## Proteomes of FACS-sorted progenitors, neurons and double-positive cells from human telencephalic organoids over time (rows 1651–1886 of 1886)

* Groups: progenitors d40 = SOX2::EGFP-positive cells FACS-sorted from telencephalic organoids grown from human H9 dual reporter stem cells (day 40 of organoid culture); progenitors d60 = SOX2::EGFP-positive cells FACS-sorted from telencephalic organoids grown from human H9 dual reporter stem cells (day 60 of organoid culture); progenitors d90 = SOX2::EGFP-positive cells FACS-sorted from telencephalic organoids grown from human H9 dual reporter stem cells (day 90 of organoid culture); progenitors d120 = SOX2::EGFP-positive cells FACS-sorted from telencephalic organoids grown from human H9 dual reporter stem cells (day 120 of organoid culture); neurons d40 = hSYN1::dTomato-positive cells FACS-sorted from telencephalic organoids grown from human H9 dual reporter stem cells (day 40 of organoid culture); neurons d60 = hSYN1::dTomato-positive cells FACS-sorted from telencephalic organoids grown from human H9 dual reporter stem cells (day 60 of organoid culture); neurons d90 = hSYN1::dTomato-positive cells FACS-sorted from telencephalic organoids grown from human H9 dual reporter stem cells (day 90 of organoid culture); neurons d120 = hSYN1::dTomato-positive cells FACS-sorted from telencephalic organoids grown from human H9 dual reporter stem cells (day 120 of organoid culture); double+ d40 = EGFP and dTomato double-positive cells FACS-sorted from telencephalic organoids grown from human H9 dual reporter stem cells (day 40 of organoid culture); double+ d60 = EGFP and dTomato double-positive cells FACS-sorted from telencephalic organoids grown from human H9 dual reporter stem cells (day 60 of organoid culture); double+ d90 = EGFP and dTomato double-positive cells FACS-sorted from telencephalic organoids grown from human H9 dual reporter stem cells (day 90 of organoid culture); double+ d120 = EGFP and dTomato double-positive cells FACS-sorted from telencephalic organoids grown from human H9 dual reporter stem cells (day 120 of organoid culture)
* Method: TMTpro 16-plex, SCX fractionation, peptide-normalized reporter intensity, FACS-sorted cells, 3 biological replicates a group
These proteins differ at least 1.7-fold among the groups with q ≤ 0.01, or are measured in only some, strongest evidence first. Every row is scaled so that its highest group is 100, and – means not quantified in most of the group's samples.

| gene | progenitors d40 | progenitors d60 | progenitors d90 | progenitors d120 | neurons d40 | neurons d60 | neurons d90 | neurons d120 | double+ d40 | double+ d60 | double+ d90 | double+ d120 |
| --- | --- | --- | --- | --- | --- | --- | --- | --- | --- | --- | --- | --- |
| RPP25 | 49 | 62 | 62 | 60 | 67 | 66 | 90 | 100 | 55 | 60 | 66 | 62 |
| DNTTIP1 | 100 | 97 | 98 | 73 | 51 | 53 | 77 | 75 | 62 | 68 | 84 | 69 |
| NSMCE4A | 94 | 95 | 93 | 100 | 61 | 51 | 55 | 68 | 68 | 72 | 76 | 75 |
| TRAF3 | 82 | 61 | 68 | 53 | 100 | 80 | 81 | 90 | 92 | 83 | 75 | 56 |
| TRIM32 | 66 | 52 | 60 | 56 | 67 | 83 | 100 | 75 | 66 | 68 | 72 | 68 |
| SCRT2 | 47 | 59 | 63 | 71 | 89 | 79 | 81 | 100 | 96 | 88 | 66 | 63 |
| VLDLR | 63 | 45 | 61 | 53 | 46 | 83 | 100 | 58 | 50 | 57 | 71 | 54 |
| ASF1A | 100 | 68 | 69 | 61 | 41 | 43 | 52 | 52 | 52 | 51 | 63 | 53 |
| SCARB1 | 58 | 83 | 100 | 83 | 50 | 71 | 63 | 58 | 48 | 73 | 82 | 76 |
| GPM6A | 55 | 60 | 64 | 71 | 63 | 70 | 100 | 96 | 62 | 83 | 85 | 86 |
| RPAP1 | 100 | 63 | 65 | 63 | 56 | 56 | 57 | 55 | 65 | 62 | 75 | 63 |
| RAB3D | 53 | 62 | 56 | 52 | 100 | 81 | 85 | 95 | 88 | 81 | 65 | 62 |
| TUB | 50 | 34 | 41 | 39 | 100 | 65 | 67 | 69 | 54 | 44 | 48 | 46 |
| SECISBP2 | 50 | 72 | 78 | 87 | 88 | 91 | 80 | 85 | 100 | 89 | 71 | 80 |
| TMCC1 | 44 | 55 | 54 | 58 | 100 | 66 | 65 | 77 | 84 | 69 | 60 | 68 |
| TSEN34 | 100 | 78 | 79 | 76 | 51 | 61 | 58 | 56 | 52 | 64 | 65 | 65 |
| CCT6A | 57 | 73 | 69 | 72 | 100 | 92 | 78 | 83 | 85 | 81 | 69 | 71 |
| PASK | 100 | 74 | 80 | 73 | 56 | 64 | 62 | 59 | 68 | 64 | 76 | 72 |
| SRPRB | 100 | 76 | 74 | 61 | 58 | 70 | 64 | 54 | 55 | 68 | 68 | 59 |
| ARL6 | 54 | 48 | 47 | 61 | 80 | 79 | 79 | 81 | 100 | 67 | 65 | 68 |
| CNBP | 93 | 68 | 63 | 100 | 87 | 56 | 51 | 56 | 96 | 75 | 54 | 75 |
| KLF12 | 59 | 72 | 85 | 100 | 100 | 60 | 55 | 72 | 100 | 76 | 81 | 100 |
| SEC11C | 92 | 71 | 65 | 72 | 100 | 78 | 72 | 51 | 82 | 72 | 78 | 77 |
| PRTFDC1 | 79 | 78 | 89 | 100 | 58 | 67 | 62 | 66 | 60 | 68 | 76 | 84 |
| SLC4A7 | 70 | 100 | 73 | 65 | 92 | 69 | 59 | 36 | 91 | 97 | 60 | 55 |
| MYO10 | 33 | 89 | 82 | 90 | 100 | 80 | 50 | 71 | 87 | 83 | 79 | 64 |
| ERMP1 | 100 | 68 | 84 | 68 | 57 | 54 | 58 | 56 | 64 | 72 | 82 | 75 |
| QTRT2 | 100 | 83 | 77 | 68 | 59 | 56 | 62 | 59 | 69 | 65 | 71 | 66 |
| CACNA2D1 | 49 | 60 | 64 | 67 | 100 | 55 | 80 | 88 | 95 | 60 | 64 | 66 |
| PCBP4 | 92 | 86 | 99 | 85 | 92 | 52 | 68 | 96 | 100 | 79 | 87 | 75 |
| OSBPL6 | 52 | 86 | 91 | 91 | 81 | 84 | 91 | 100 | 75 | 77 | 97 | 97 |
| RIOX1 | 74 | 59 | 66 | 57 | 61 | 78 | 100 | 76 | 60 | 73 | 69 | 61 |
| C1orf198 | 69 | 69 | 73 | 78 | 50 | 52 | 54 | 64 | 61 | 65 | 80 | 100 |
| STARD7 | 67 | 57 | 63 | 66 | 70 | 85 | 100 | 74 | 64 | 64 | 73 | 71 |
| RPL26L1 | 52 | 75 | 67 | 72 | 100 | 85 | 71 | 80 | 89 | 78 | 67 | 69 |
| ATP6AP2 | 57 | 80 | 73 | 74 | 100 | 91 | 75 | 76 | 90 | 79 | 71 | 83 |
| RFK | 58 | 56 | 51 | 48 | 100 | 76 | 73 | 64 | 78 | 61 | 54 | 50 |
| PITHD1 | 87 | 50 | 61 | 57 | 68 | 68 | 100 | 80 | 58 | 59 | 83 | 73 |
| RABL2B | 100 | 49 | 58 | 53 | 57 | 60 | 77 | 60 | 62 | 54 | 67 | 67 |
| RASA3 | 94 | 71 | 68 | 73 | 57 | 62 | 60 | 53 | 64 | 71 | 93 | 100 |
| TCEAL3 | 92 | 56 | 73 | 63 | 67 | 64 | 93 | 100 | 52 | 54 | 66 | 81 |
| NDUFS8 | 77 | 71 | 64 | 52 | 83 | 99 | 100 | 74 | 63 | 77 | 67 | 59 |
| PTGR1 | 100 | 70 | 77 | 64 | 69 | 58 | 57 | 69 | 70 | 58 | 66 | 62 |
| ZCCHC17 | 84 | 65 | 63 | 54 | 93 | 91 | 100 | 71 | 76 | 69 | 74 | 66 |
| BICD1 | 57 | 89 | 82 | 79 | 81 | 83 | 61 | 53 | 93 | 100 | 73 | 80 |
| ARHGEF40 | 92 | 100 | 81 | 82 | 68 | 47 | 51 | 54 | 81 | 68 | 84 | 84 |
| RNF169 | 99 | 76 | 90 | 100 | 56 | 66 | 72 | 82 | 61 | 69 | 87 | 87 |
| GAREM1 | 67 | 62 | 60 | 65 | 65 | 92 | 100 | 95 | 66 | 73 | 63 | 55 |
| CDKAL1 | 97 | 100 | 88 | 91 | 59 | 62 | 59 | 47 | 77 | 77 | 74 | 79 |
| STT3A | 100 | 61 | 71 | 67 | 55 | 52 | 65 | 63 | 59 | 62 | 73 | 68 |
| PCGF3 | 53 | 63 | 66 | 81 | 93 | 78 | 90 | 100 | 89 | 80 | 66 | 71 |
| FKBP7 | 53 | 62 | 68 | 78 | 86 | 70 | 77 | 100 | 68 | 68 | 64 | 73 |
| SZRD1 | 62 | 81 | 88 | 100 | 68 | 62 | 55 | 71 | 77 | 75 | 77 | 95 |
| FBXO6 | 54 | 59 | 71 | 60 | 71 | 87 | 100 | 90 | 68 | 72 | 76 | 77 |
| PCK2 | 66 | 79 | 98 | 63 | 58 | 100 | 65 | 69 | 52 | 74 | 75 | 62 |
| RCHY1 | 56 | 69 | 69 | 76 | 100 | 88 | 80 | 63 | 93 | 82 | 74 | 87 |
| WDR54 | 100 | 51 | 64 | 55 | 53 | 57 | 56 | 54 | 72 | 61 | 67 | 57 |
| TTI2 | 100 | 81 | 80 | 85 | 73 | 59 | 60 | 55 | 81 | 69 | 71 | 69 |
| ANXA1 | 53 | 54 | 64 | 89 | 51 | 49 | 75 | 92 | 51 | 55 | 77 | 100 |
| ZNF490 | 53 | 81 | 68 | 80 | 100 | 98 | 70 | 77 | 93 | 90 | 71 | 70 |
| KRAS | 46 | 85 | 86 | 88 | 100 | 84 | 53 | 86 | 89 | 89 | 70 | 91 |
| UBE2H | 49 | 73 | 69 | 79 | 100 | 82 | 65 | 74 | 93 | 83 | 67 | 78 |
| LTV1 | 100 | 82 | 73 | 74 | 52 | 69 | 70 | 57 | 66 | 75 | 78 | 73 |
| MTCH1 | 56 | 74 | 71 | 71 | 100 | 100 | 80 | 81 | 86 | 83 | 73 | 74 |
| CBFA2T2 | 69 | 94 | 100 | 95 | 57 | 59 | 66 | 85 | 57 | 73 | 72 | 65 |
| NCSTN | 96 | 57 | 74 | 60 | 54 | 70 | 94 | 79 | 61 | 69 | 100 | 92 |
| JADE1 | 100 | 75 | 98 | 88 | 57 | 48 | 61 | 67 | 48 | 59 | 81 | 78 |
| USP22 | 53 | 59 | 61 | 57 | 100 | 73 | 61 | 64 | 77 | 67 | 52 | 51 |
| IGFBP2 | 100 | 64 | 81 | 77 | 66 | 51 | 79 | 79 | 64 | 55 | 72 | 65 |
| PCBD1 | 57 | 67 | 100 | 93 | 68 | 48 | 52 | 78 | 69 | 75 | 91 | 87 |
| CHRDL1 | 51 | 82 | 85 | 91 | 80 | 71 | 69 | 83 | 67 | 100 | 91 | 91 |
| STK32C | 60 | 52 | 65 | 76 | 89 | 84 | 91 | 100 | 77 | 68 | 70 | 76 |
| TIMM8B | 100 | 41 | 52 | 39 | 38 | 48 | 93 | 46 | 46 | 60 | 72 | 50 |
| SMC6 | 100 | 77 | 70 | 75 | 57 | 58 | 65 | 62 | 60 | 61 | 72 | 63 |
| RBKS | 95 | 57 | 93 | 71 | 100 | 62 | 58 | 80 | 80 | 51 | 78 | 68 |
| CAPN5 | 53 | 53 | 62 | 77 | 74 | 65 | 62 | 71 | 68 | 63 | 66 | 100 |
| COL6A3 | 48 | 38 | 41 | 48 | 44 | 46 | 66 | 100 | 38 | 40 | 46 | 62 |
| AK4 | 57 | 58 | 100 | 80 | 50 | 43 | 48 | 74 | 51 | 59 | 75 | 76 |
| SH3KBP1 | 59 | 46 | 65 | 78 | 68 | 60 | 75 | 98 | 58 | 47 | 72 | 100 |
| AGPAT4 | 71 | 73 | 66 | 57 | 87 | 100 | 81 | 81 | 95 | 94 | 76 | 67 |
| RC3H1 | 100 | 69 | 62 | 54 | 68 | 75 | 80 | 70 | 68 | 55 | 65 | 63 |
| CAMKK1 | 52 | 61 | 54 | 53 | 62 | 81 | 100 | 73 | 67 | 78 | 68 | 69 |
| PIP5K1A | 100 | 77 | 64 | 63 | 52 | 51 | 61 | 61 | 64 | 63 | 63 | 64 |
| KGD4 | 61 | 59 | 54 | 56 | 71 | 99 | 100 | 71 | 63 | 72 | 65 | 65 |
| YTHDC2 | 82 | 100 | 96 | 91 | 85 | 66 | 54 | 52 | 98 | 72 | 76 | 79 |
| CBX6 | 45 | 78 | 71 | 82 | 100 | 77 | 67 | 71 | 80 | 76 | 62 | 74 |
| PJA2 | 47 | 63 | 64 | 60 | 87 | 100 | 71 | 60 | 75 | 77 | 58 | 56 |
| FBLL1 | 79 | 49 | 54 | 51 | 90 | 85 | 93 | 100 | 59 | 65 | 66 | 61 |
| NCAM2 | 67 | 71 | 72 | 76 | 75 | 58 | 52 | 44 | 62 | 66 | 87 | 100 |
| DMAC2 | 100 | 78 | 68 | 62 | 63 | 88 | 78 | 55 | 62 | 73 | 66 | 57 |
| GOLM2 | 54 | 89 | 73 | 79 | 100 | 78 | 73 | 83 | 88 | 81 | 73 | 76 |
| MYL6 | 82 | 92 | 94 | 100 | 75 | 67 | 57 | 87 | 88 | 90 | 87 | 97 |
| RNF114 | 72 | 99 | 84 | 100 | 57 | 63 | 63 | 62 | 72 | 66 | 76 | 90 |
| MRPS24 | 44 | 73 | 68 | 75 | 89 | 100 | 75 | 65 | 81 | 96 | 67 | 81 |
| CLGN | 91 | 78 | 90 | 100 | 82 | 67 | 55 | 54 | 88 | 73 | 71 | 80 |
| SLC35F6 | 81 | 41 | 51 | 56 | 46 | 48 | 83 | 52 | 41 | 54 | 100 | 89 |
| TMEM126A | 76 | 55 | 58 | 54 | 74 | 100 | 94 | 80 | 65 | 77 | 75 | 63 |
| SEPSECS | 94 | 75 | 88 | 92 | 56 | 62 | 76 | 77 | 72 | 66 | 96 | 100 |
| TOMM6 | 53 | 75 | 69 | 72 | 92 | 100 | 81 | 84 | 93 | 89 | 77 | 72 |
| HS6ST2 | 100 | 48 | 45 | 49 | 45 | 44 | 41 | 39 | 45 | 54 | 55 | 46 |
| MPPED2 | 47 | 100 | 80 | 68 | 51 | 58 | 63 | 65 | 48 | 78 | 64 | 60 |
| PNMA2 | 100 | 53 | 67 | 50 | 45 | 52 | 83 | 71 | 47 | 55 | 77 | 61 |
| RRBP1 | 84 | 79 | 84 | 90 | 62 | 60 | 55 | 100 | 64 | 64 | 82 | 77 |
| NUDT19 | 80 | 78 | 88 | 84 | 56 | 71 | 87 | 90 | 68 | 83 | 99 | 100 |
| TMEM106B | 86 | 73 | 71 | 48 | 77 | 100 | 87 | 59 | 77 | 92 | 93 | 74 |
| RAB33B | 85 | 85 | 77 | 65 | 55 | 74 | 100 | 90 | 60 | 71 | 85 | 72 |
| KLHL25 | 53 | 64 | 71 | 73 | 81 | 77 | 83 | 87 | 83 | 100 | 77 | 72 |
| C19orf47 | 55 | 78 | 69 | 69 | 100 | 77 | 72 | 72 | 78 | 70 | 64 | 67 |
| DPCD | 100 | 72 | 61 | 61 | 75 | 62 | 54 | 49 | 91 | 59 | 60 | 59 |
| PHF21B | 56 | 70 | 62 | 60 | 79 | 68 | 80 | 55 | 100 | 100 | 68 | 60 |
| ADRA2A | 89 | 59 | 52 | 55 | 55 | 100 | 97 | 79 | 57 | 76 | 62 | 55 |
| C5orf22 | 63 | 78 | 71 | 70 | 86 | 100 | 93 | 84 | 71 | 80 | 66 | 57 |
| GAR1 | 100 | 52 | 58 | 51 | 48 | 51 | 79 | 51 | 50 | 54 | 63 | 55 |
| CADM2 | 51 | 43 | 80 | 70 | 100 | 60 | 54 | 56 | 67 | 48 | 62 | 85 |
| NSUN6 | 100 | 74 | 79 | 78 | 57 | 52 | 51 | 59 | 77 | 69 | 69 | 73 |
| MRPL35 | 51 | 96 | 63 | 76 | 94 | 100 | 60 | 70 | 86 | 91 | 57 | 65 |
| ENO1 | 74 | 83 | 100 | 83 | 69 | 56 | 55 | 71 | 77 | 65 | 69 | 65 |
| DTNA | 81 | 49 | 60 | 62 | 100 | 78 | 82 | 66 | 79 | 71 | 68 | 66 |
| PYGO1 | 100 | 62 | 58 | 50 | 63 | 53 | 74 | 67 | 53 | 44 | 56 | 59 |
| RBM4B | 56 | 60 | 75 | 79 | 100 | 83 | 81 | 97 | 78 | 70 | 68 | 94 |
| MFSD10 | 100 | 48 | 55 | 45 | 44 | 48 | 82 | 51 | 48 | 57 | 84 | 61 |
| MTX2 | 56 | 77 | 64 | 71 | 100 | 100 | 79 | 91 | 90 | 91 | 68 | 70 |
| ZNHIT3 | 53 | 68 | 63 | 59 | 46 | 100 | 53 | 46 | 46 | 83 | 44 | 46 |
| HMGB3 | 45 | 79 | 69 | 76 | 100 | 73 | 60 | 72 | 79 | 75 | 64 | 66 |
| MAPK1IP1L | 100 | 61 | 64 | 60 | 53 | 52 | 67 | 66 | 57 | 51 | 66 | 66 |
| CDK5RAP3 | 100 | 67 | 71 | 65 | 57 | 62 | 55 | 55 | 60 | 69 | 74 | 63 |
| FOXJ2 | 57 | 80 | 84 | 94 | 77 | 81 | 86 | 100 | 70 | 73 | 76 | 87 |
| TM7SF2 | 93 | 61 | 68 | 53 | 89 | 89 | 76 | 66 | 100 | 87 | 74 | 66 |
| PRNP | 100 | 49 | 64 | 61 | 89 | 90 | 92 | 85 | 64 | 57 | 80 | 90 |
| QPRT | 75 | 85 | 100 | 100 | 71 | 55 | 55 | 90 | 66 | 74 | 94 | 93 |
| RNF121 | 65 | 66 | 67 | 52 | 83 | 87 | 87 | 100 | 69 | 69 | 70 | 68 |
| PAM | 67 | 55 | 60 | 57 | 79 | 48 | 42 | 47 | 100 | 66 | 66 | 51 |
| ATP5F1D | 90 | 51 | 60 | 50 | 58 | 71 | 100 | 67 | 49 | 67 | 81 | 66 |
| GSN | 84 | 62 | 67 | 54 | 48 | 53 | 54 | 100 | 67 | 72 | 68 | 60 |
| FMC1 | 48 | 86 | 75 | 82 | 100 | 78 | 66 | 79 | 100 | 96 | 69 | 71 |
| PEX11B | 89 | 57 | 65 | 55 | 79 | 66 | 100 | 76 | 71 | 62 | 91 | 84 |
| GKAP1 | 100 | 85 | 88 | 80 | 76 | 61 | 62 | 56 | 77 | 68 | 82 | 78 |
| L2HGDH | 55 | 80 | 59 | 69 | 83 | 100 | 71 | 77 | 82 | 96 | 64 | 74 |
| TMEM245 | 100 | 52 | 58 | 50 | 60 | 55 | 68 | 56 | 58 | 55 | 68 | 60 |
| GPD2 | 83 | 95 | 78 | 70 | 55 | 100 | 84 | 72 | 59 | 91 | 85 | 77 |
| NPM3 | 100 | 63 | 63 | 61 | 56 | 62 | 80 | 66 | 56 | 63 | 55 | 58 |
| DAD1 | 100 | 44 | 62 | 64 | 51 | 62 | 73 | 67 | 54 | 68 | 89 | 63 |
| CHURC1 | 100 | 67 | 62 | 60 | 65 | 74 | 73 | 55 | 72 | 71 | 68 | 68 |
| ZNF672 | 52 | 75 | 73 | 87 | 100 | 81 | 64 | 55 | 73 | 71 | 52 | 71 |
| SLC25A46 | 69 | 58 | 68 | 65 | 89 | 96 | 100 | 99 | 72 | 79 | 86 | 79 |
| TAOK2 | 57 | 68 | 79 | 83 | 100 | 83 | 83 | 86 | 89 | 82 | 84 | 87 |
| TCEAL4 | 62 | 45 | 60 | 60 | 59 | 58 | 100 | 73 | 53 | 57 | 79 | 68 |
| BAG2 | 91 | 55 | 79 | 92 | 52 | 49 | 51 | 85 | 100 | 66 | 75 | 83 |
| CUTC | 64 | 71 | 86 | 77 | 64 | 70 | 83 | 100 | 53 | 72 | 79 | 76 |
| TRAF4 | 45 | 94 | 83 | 100 | 71 | 91 | 82 | 78 | 88 | 99 | 76 | 88 |
| DDRGK1 | 69 | 100 | 81 | 72 | 63 | 59 | 60 | 55 | 76 | 76 | 82 | 70 |
| ANKZF1 | 61 | 73 | 79 | 79 | 78 | 76 | 60 | 54 | 100 | 82 | 74 | 73 |
| TXNDC15 | 53 | 56 | 68 | 72 | 87 | 75 | 59 | 72 | 100 | 76 | 65 | 78 |
| LIPA | 60 | 57 | 63 | 57 | 68 | 67 | 55 | 72 | 87 | 75 | 94 | 100 |
| STX6 | 60 | 51 | 59 | 67 | 71 | 85 | 78 | 100 | 71 | 63 | 62 | 76 |
| LAMP2 | 77 | 62 | 65 | 63 | 59 | 79 | 84 | 70 | 56 | 62 | 99 | 100 |
| CMIP | 72 | 59 | 62 | 58 | 83 | 58 | 59 | 55 | 100 | 71 | 67 | 65 |
| SYNGR1 | 55 | 57 | 55 | 51 | 58 | 100 | 82 | 82 | 54 | 81 | 78 | 50 |
| C18orf21 | 84 | 100 | 81 | 70 | 47 | 69 | 72 | 62 | 78 | 74 | 100 | 71 |
| ABHD14B | 84 | 75 | 87 | 100 | 69 | 55 | 61 | 92 | 69 | 73 | 77 | 68 |
| CCDC91 | 44 | 79 | 78 | 75 | 89 | 100 | 76 | 93 | 83 | 85 | 70 | 74 |
| TMA16 | 100 | 98 | 83 | 82 | 51 | 58 | 55 | 70 | 56 | 63 | 65 | 65 |
| SERPINB8 | 64 | 64 | 74 | 85 | 67 | 57 | 64 | 69 | 67 | 60 | 76 | 100 |
| DYNC1I2 | 53 | 60 | 76 | 73 | 100 | 78 | 73 | 90 | 85 | 81 | 74 | 81 |
| DENND11 | 100 | 73 | 75 | 63 | 48 | 68 | 63 | 50 | 64 | 75 | 73 | 64 |
| RTL8A | 87 | 44 | 84 | 78 | 57 | 51 | 66 | 64 | 59 | 66 | 100 | 85 |
| ABHD13 | 100 | 57 | 57 | 52 | 65 | 67 | 91 | 71 | 64 | 63 | 77 | 58 |
| MAML1 | 84 | 100 | 87 | 95 | 55 | 66 | 65 | 71 | 63 | 68 | 71 | 89 |
| PRDX4 | 100 | 80 | 83 | 83 | 57 | 74 | 76 | 79 | 68 | 78 | 79 | 76 |
| TMX4 | 56 | 65 | 63 | 75 | 100 | 78 | 79 | 90 | 76 | 82 | 73 | 84 |
| NAA40 | 100 | 58 | 64 | 62 | 51 | 45 | 52 | 62 | 63 | 60 | 63 | 62 |
| PCYT1B | 46 | 88 | 78 | 77 | 99 | 100 | 95 | 88 | 83 | 84 | 80 | 94 |
| TTC38 | 77 | 100 | 70 | 74 | 52 | 56 | 56 | 58 | 65 | 64 | 71 | 75 |
| SNX30 | 69 | 45 | 62 | 62 | 79 | 70 | 70 | 100 | 74 | 68 | 89 | 79 |
| FAH | 100 | 77 | 81 | 73 | 71 | 61 | 56 | 63 | 79 | 76 | 76 | 71 |
| RNH1 | 100 | 78 | 85 | 76 | 57 | 72 | 95 | 81 | 64 | 76 | 94 | 88 |
| TDRD3 | 55 | 84 | 79 | 79 | 82 | 100 | 66 | 69 | 85 | 83 | 63 | 69 |
| SLC25A6 | 50 | 71 | 60 | 67 | 85 | 100 | 61 | 78 | 81 | 86 | 58 | 64 |
| TMEM231 | 100 | 78 | 96 | 80 | 64 | 71 | 73 | 53 | 79 | 80 | 84 | 84 |
| AVEN | 100 | 71 | 78 | 72 | 62 | 56 | 79 | 69 | 81 | 68 | 81 | 75 |
| TGS1 | 100 | 58 | 62 | 76 | 53 | 59 | 64 | 58 | 58 | 54 | 63 | 65 |
| RCC1 | 100 | 75 | 70 | 69 | 51 | 50 | 60 | 55 | 54 | 60 | 70 | 65 |
| ING5 | 73 | 65 | 89 | 100 | 67 | 49 | 47 | 60 | 73 | 85 | 68 | 73 |
| JUN | 62 | 67 | 71 | 61 | 68 | 94 | 99 | 100 | 65 | 82 | 74 | 56 |
| RPIA | 56 | 66 | 72 | 100 | 66 | 66 | 73 | 80 | 66 | 68 | 71 | 91 |
| FHIP2A | 61 | 53 | 61 | 64 | 100 | 84 | 82 | 77 | 83 | 70 | 68 | 67 |
| LENG1 | 46 | 76 | 73 | 97 | 67 | 94 | 100 | 69 | 52 | 68 | 57 | 76 |
| FHIP1B | 72 | 58 | 66 | 64 | 72 | 82 | 100 | 67 | 74 | 68 | 76 | 73 |
| SDF2L1 | 85 | 100 | 72 | 70 | 75 | 80 | 63 | 56 | 73 | 88 | 71 | 68 |
| SERINC1 | 64 | 50 | 54 | 49 | 60 | 79 | 100 | 62 | 57 | 66 | 79 | 70 |
| TMEM120A | 55 | 71 | 66 | 62 | 72 | 100 | 83 | 75 | 67 | 75 | 72 | 69 |
| ATG16L1 | 55 | 91 | 82 | 86 | 84 | 91 | 59 | 88 | 100 | 87 | 73 | 92 |
| LMF2 | 100 | 59 | 67 | 56 | 53 | 55 | 79 | 58 | 54 | 67 | 91 | 76 |
| MAPK11 | 86 | 100 | 86 | 72 | 57 | 87 | 81 | 82 | 81 | 99 | 93 | 86 |
| SCUBE1 | 100 | 85 | 62 | 60 | 85 | 81 | 80 | 65 | 80 | 78 | 77 | 57 |
| ITPK1 | 85 | 54 | 70 | 65 | 71 | 100 | 70 | 55 | 62 | 58 | 85 | 72 |
| TJAP1 | 86 | 92 | 100 | 91 | 53 | 56 | 73 | 83 | 63 | 66 | 95 | 87 |
| ATP2B2 | 78 | 85 | 57 | 63 | 86 | 100 | 83 | 68 | 82 | 91 | 70 | 61 |
| ALKBH5 | 57 | 77 | 85 | 85 | 100 | 75 | 76 | 98 | 88 | 69 | 67 | 74 |
| BSN | 61 | 56 | 70 | 73 | 85 | 66 | 77 | 87 | 100 | 85 | 70 | 87 |
| NUBP2 | 100 | 75 | 68 | 73 | 52 | 51 | 53 | 59 | 58 | 61 | 70 | 64 |
| RASAL2 | 56 | 72 | 69 | 70 | 100 | 65 | 48 | 62 | 87 | 68 | 63 | 68 |
| CHCHD4 | 55 | 66 | 60 | 73 | 97 | 98 | 81 | 100 | 76 | 81 | 63 | 64 |
| NAGA | 79 | 71 | 90 | 79 | 75 | 57 | 65 | 95 | 72 | 72 | 92 | 100 |
| CERT1 | 100 | 54 | 59 | 56 | 57 | 65 | 64 | 57 | 59 | 63 | 65 | 63 |
| TOMM20 | 51 | 75 | 71 | 74 | 93 | 82 | 79 | 93 | 78 | 100 | 73 | 70 |
| ANKS1A | 53 | 86 | 60 | 60 | 91 | 88 | 69 | 52 | 100 | 75 | 63 | 61 |
| CNPY2 | 100 | 51 | 58 | 50 | 56 | 64 | 72 | 53 | 54 | 62 | 75 | 57 |
| FASTKD1 | 67 | 66 | 53 | 61 | 64 | 100 | 79 | 59 | 68 | 67 | 62 | 65 |
| BRAF | 53 | 55 | 61 | 60 | 100 | 68 | 66 | 64 | 98 | 73 | 62 | 61 |
| PDIA5 | 65 | 81 | 77 | 74 | 60 | 63 | 51 | 74 | 79 | 77 | 76 | 100 |
| PDCL3 | 100 | 65 | 84 | 72 | 55 | 75 | 91 | 62 | 67 | 84 | 94 | 77 |
| COMMD2 | 50 | 92 | 75 | 95 | 72 | 82 | 99 | 70 | 100 | 91 | 70 | 99 |
| CLK4 | 51 | 100 | 88 | 97 | 98 | 96 | 80 | 96 | 99 | 99 | 72 | 91 |
| UBE3C | 94 | 55 | 69 | 67 | 57 | 68 | 100 | 76 | 61 | 64 | 85 | 86 |
| CLPTM1L | 54 | 83 | 77 | 80 | 100 | 88 | 71 | 99 | 89 | 84 | 71 | 77 |
| PNO1 | 100 | 75 | 80 | 86 | 57 | 69 | 77 | 68 | 61 | 69 | 76 | 71 |
| SMG7 | 53 | 83 | 78 | 93 | 100 | 89 | 62 | 91 | 96 | 81 | 69 | 84 |
| KDM4B | 84 | 66 | 88 | 74 | 78 | 54 | 100 | 94 | 70 | 60 | 78 | 65 |
| COL1A1 | 67 | 65 | 53 | 68 | 93 | 100 | 86 | 85 | 91 | 72 | 68 | 66 |
| LZTS1 | 57 | 85 | 85 | 76 | 83 | 98 | 100 | 92 | 99 | 97 | 82 | 78 |
| TMEM70 | 94 | 54 | 58 | 61 | 61 | 90 | 100 | 69 | 66 | 73 | 71 | 65 |
| TLK1 | 100 | 80 | 82 | 81 | 67 | 73 | 68 | 58 | 72 | 71 | 71 | 74 |
| MTNAP1 | 55 | 100 | 86 | 93 | 84 | 95 | 67 | 88 | 92 | 89 | 68 | 82 |
| KDM4C | 79 | 74 | 86 | 73 | 100 | 55 | 76 | 88 | 81 | 58 | 73 | 60 |
| B4GALT7 | 98 | 54 | 73 | 69 | 61 | 67 | 100 | 77 | 61 | 77 | 97 | 90 |
| COPRS | 78 | 57 | 71 | 67 | 78 | 100 | 86 | 79 | 68 | 69 | 82 | 62 |
| SLC35B2 | 100 | 64 | 75 | 65 | 58 | 64 | 87 | 65 | 57 | 70 | 90 | 78 |
| CETN3 | 60 | 86 | 100 | 97 | 70 | 64 | 54 | 72 | 78 | 71 | 74 | 75 |
| CUEDC2 | 57 | 88 | 91 | 100 | 72 | 80 | 65 | 69 | 81 | 72 | 93 | 89 |
| KCNN2 | 60 | 100 | 68 | 63 | 57 | 78 | 57 | 60 | 62 | 92 | 71 | 67 |
| SEC22B | 100 | 59 | 63 | 60 | 55 | 62 | 76 | 69 | 60 | 69 | 77 | 65 |
| ORC4 | 100 | 71 | 68 | 65 | 55 | 65 | 73 | 62 | 64 | 67 | 71 | 64 |
| INTS8 | 100 | 77 | 71 | 68 | 57 | 64 | 78 | 58 | 73 | 63 | 72 | 67 |
| CHCHD3 | 57 | 100 | 72 | 83 | 90 | 97 | 70 | 85 | 92 | 87 | 64 | 70 |
| TRIOBP | 100 | 71 | 77 | 62 | 74 | 57 | 65 | 74 | 74 | 67 | 79 | 67 |